## Proteins in extracellular vesicle preparations from human bone marrow mesenchymal stromal cells with and without immunomodulatory activity, compared with vesicles from platelet lysate-supplemented medium

Extracellular vesicles were collected from the conditioned medium of human bone marrow mesenchymal stromal cells grown in platelet lysate-supplemented medium, using one standardized procedure. Each preparation was classed as active or inactive by whether it suppressed a multi-donor mixed lymphocyte reaction, an assay that tracked its ability to ease graft-versus-host disease in mice. Vesicles from the same platelet lysate medium, never exposed to cells, serve as a background control for material carried over from the supplement.

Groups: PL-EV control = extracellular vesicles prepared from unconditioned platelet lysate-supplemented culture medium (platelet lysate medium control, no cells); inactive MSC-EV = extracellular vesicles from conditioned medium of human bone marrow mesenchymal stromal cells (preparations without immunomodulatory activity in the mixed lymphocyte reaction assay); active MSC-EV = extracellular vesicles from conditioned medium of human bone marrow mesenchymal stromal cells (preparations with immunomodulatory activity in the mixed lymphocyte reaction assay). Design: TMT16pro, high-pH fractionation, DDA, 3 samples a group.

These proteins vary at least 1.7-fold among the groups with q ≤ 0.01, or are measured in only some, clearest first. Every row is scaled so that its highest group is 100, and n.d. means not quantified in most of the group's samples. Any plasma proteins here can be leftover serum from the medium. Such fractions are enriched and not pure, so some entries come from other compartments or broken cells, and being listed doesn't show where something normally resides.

  HTRA1 [Q92743] | PL-EV control = 1, inactive MSC-EV = 63, active MSC-EV = 100
  LOXL2 [Q9Y4K0] | PL-EV control = 2, inactive MSC-EV = 95, active MSC-EV = 100
  CCDC80 [Q76M96] | PL-EV control = 1, inactive MSC-EV = 100, active MSC-EV = 88
  COL1A2 [A0A087WTA8] | PL-EV control = 4, inactive MSC-EV = 98, active MSC-EV = 100
  PTX3 [P26022] | PL-EV control = 3, inactive MSC-EV = 25, active MSC-EV = 100
  CYR61 [A0A087WVM3] | PL-EV control = 4, inactive MSC-EV = 100, active MSC-EV = 67
  WNT5B [Q9H1J7] | PL-EV control = 3, inactive MSC-EV = 100, active MSC-EV = 51
  GNG12 [Q9UBI6] | PL-EV control = 3, inactive MSC-EV = 74, active MSC-EV = 100
  ADAMTS1 [Q9UHI8] | PL-EV control = 5, inactive MSC-EV = 83, active MSC-EV = 100
  EDIL3 [O43854] | PL-EV control = 5, inactive MSC-EV = 43, active MSC-EV = 100
  SRPX [P78539] | PL-EV control = 3, inactive MSC-EV = 62, active MSC-EV = 100
  LTBP2 [G3V3X5] | PL-EV control = 6, inactive MSC-EV = 100, active MSC-EV = 61
  COL1A1 [P02452] | PL-EV control = 4, inactive MSC-EV = 100, active MSC-EV = 69
  OLFML3 [Q9NRN5] | PL-EV control = 4, inactive MSC-EV = 100, active MSC-EV = 63
  SERPINE2 [P07093] | PL-EV control = 3, inactive MSC-EV = 43, active MSC-EV = 100
  COL5A1 [P20908] | PL-EV control = 11, inactive MSC-EV = 93, active MSC-EV = 100
  COL6A2 [P12110] | PL-EV control = 6, inactive MSC-EV = 85, active MSC-EV = 100
  ANGPTL4 [Q9BY76] | PL-EV control = 5, inactive MSC-EV = 70, active MSC-EV = 100
  MFGE8 [Q08431] | PL-EV control = 6, inactive MSC-EV = 82, active MSC-EV = 100
  PXDN [Q92626] | PL-EV control = 7, inactive MSC-EV = 100, active MSC-EV = 100
  THBS2 [P35442] | PL-EV control = 4, inactive MSC-EV = 59, active MSC-EV = 100
  CCN2 [P29279] | PL-EV control = 7, inactive MSC-EV = 100, active MSC-EV = 58
  PLOD1 [Q02809] | PL-EV control = 6, inactive MSC-EV = 53, active MSC-EV = 100
  FBN1 [P35555] | PL-EV control = 15, inactive MSC-EV = 100, active MSC-EV = 92
  TGFBI [Q15582] | PL-EV control = 9, inactive MSC-EV = 100, active MSC-EV = 64
  HSPG2 [P98160] | PL-EV control = 11, inactive MSC-EV = 66, active MSC-EV = 100
  COL6A1 [P12109] | PL-EV control = 8, inactive MSC-EV = 86, active MSC-EV = 100
  CEMIP [Q8WUJ3] | PL-EV control = 10, inactive MSC-EV = 79, active MSC-EV = 100
  ADAMTSL1 [Q8N6G6] | PL-EV control = 7, inactive MSC-EV = 84, active MSC-EV = 100
  COL12A1 [D6RGG3] | PL-EV control = 15, inactive MSC-EV = 100, active MSC-EV = 73
  COL3A1 [P02461] | PL-EV control = 13, inactive MSC-EV = 80, active MSC-EV = 100
  SEMA3C [Q99985] | PL-EV control = 16, inactive MSC-EV = 90, active MSC-EV = 100
  COL6A3 [P12111] | PL-EV control = 13, inactive MSC-EV = 78, active MSC-EV = 100
  NID2 [Q14112] | PL-EV control = 20, inactive MSC-EV = 80, active MSC-EV = 100
  SCUBE3 [Q8IX30] | PL-EV control = 10, inactive MSC-EV = 45, active MSC-EV = 100
  SLIT3 [O75094] | PL-EV control = 14, inactive MSC-EV = 100, active MSC-EV = 71
  COL4A2 [P08572] | PL-EV control = 17, inactive MSC-EV = 65, active MSC-EV = 100
  MMP2 [P08253] | PL-EV control = 12, inactive MSC-EV = 54, active MSC-EV = 100
  VIM [B0YJC4] | PL-EV control = 14, inactive MSC-EV = 91, active MSC-EV = 100
  SERPINE1 [P05121] | PL-EV control = 27, inactive MSC-EV = 98, active MSC-EV = 100
  EMILIN1 [Q9Y6C2] | PL-EV control = 23, inactive MSC-EV = 72, active MSC-EV = 100
  SLC1A5 [Q15758] | PL-EV control = 18, inactive MSC-EV = 68, active MSC-EV = 100
  BASP1 [P80723] | PL-EV control = 27, inactive MSC-EV = 70, active MSC-EV = 100
  GPX3 [A0A087X1J7] | PL-EV control = 39, inactive MSC-EV = 87, active MSC-EV = 100
  H4C1 [P62805] | PL-EV control = 34, inactive MSC-EV = 100, active MSC-EV = 87
  CD14 [P08571] | PL-EV control = 36, inactive MSC-EV = 88, active MSC-EV = 100
  H3-3A [B4DEB1] | PL-EV control = 32, inactive MSC-EV = 100, active MSC-EV = 100
  BMP1 [P13497] | PL-EV control = 35, inactive MSC-EV = 72, active MSC-EV = 100
  QSOX1 [O00391] | PL-EV control = 43, inactive MSC-EV = 90, active MSC-EV = 100

The proteins that vary most are secreted extracellular matrix and matricellular proteins made by stromal cells. These include collagens I, III, V, VI and XII, fibrillin-1, LOXL2, HTRA1, TGFBI and CCN-family proteins, and all sit near baseline in the cell-free medium control. Because the cells grow in platelet lysate, proteins from the supplement are also present in the stromal cell vesicle preparations, and each replicate is a separate preparation rather than a repeat of one.